**Polar metabolites in mouse heart across six anesthesia and euthanasia methods**

Adult male C57BL/6J mice were fasted for five hours and then killed by cervical dislocation, carbon dioxide or isoflurane overdose, or kept alive under deep continuous isoflurane, ketamine or pentobarbital anesthesia while the heart was removed. Hearts were frozen in liquid nitrogen within about three minutes. The heart has little energy reserve, so ATP and phosphocreatine fall quickly once its blood supply stops and adenine nucleotides are degraded toward purine bases.

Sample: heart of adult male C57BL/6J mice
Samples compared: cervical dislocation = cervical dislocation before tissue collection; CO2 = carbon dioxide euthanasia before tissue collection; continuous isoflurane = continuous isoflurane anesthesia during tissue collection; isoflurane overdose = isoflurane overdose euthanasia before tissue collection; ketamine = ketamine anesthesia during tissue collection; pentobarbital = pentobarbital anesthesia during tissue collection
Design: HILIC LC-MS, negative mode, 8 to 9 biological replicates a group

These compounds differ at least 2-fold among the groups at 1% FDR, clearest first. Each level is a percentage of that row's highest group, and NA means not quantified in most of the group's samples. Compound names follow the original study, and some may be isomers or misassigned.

Compound	cervical dislocation	CO2	continuous isoflurane	isoflurane overdose	ketamine	pentobarbital
Xanthine	77	100	4	85	13	4
Adenine	79	100	3	60	13	3
Succinic acid	100	81	12	86	34	9
Uridine	97	100	10	91	26	6
Uracil	69	100	11	88	23	6
Glycerol 3-phosphate	86	79	13	100	29	8
myo-Inositol	15	13	100	11	18	43
Phosphocreatine	11	11	100	13	17	81
Xanthosine	68	100	4	60	9	10
Ribulose 5-phosphate or Ribose 5-phosphate	68	100	21	64	26	11
Lactic acid	100	79	19	80	22	16
Acetoacetic acid	21	20	100	17	21	42
ATP	17	14	100	36	53	79
Hexose phosphate	15	17	100	40	35	25
Malic acid	49	34	100	65	51	73
Guanine	80	100	42	68	38	35
Citric acid	27	27	100	41	46	82
AMP	96	100	16	72	34	27
Tryptophan	82	100	83	91	61	44
Oleic acid	20	27	100	19	22	37
2-Oxoglutaric acid	38	34	100	34	38	69
3-Phosphoglyceric acid	64	44	100	50	60	80

Xanthine, xanthosine, adenine, uridine and uracil are high after the three euthanasia methods and many-fold lower in the anesthetized groups. Phosphocreatine and ATP are highest under continuous isoflurane, then pentobarbital, and are much lower after euthanasia. This is the pattern expected from nucleotide breakdown during cardiac ischemia. Ketamine gives intermediate ATP, and its phosphocreatine stays low.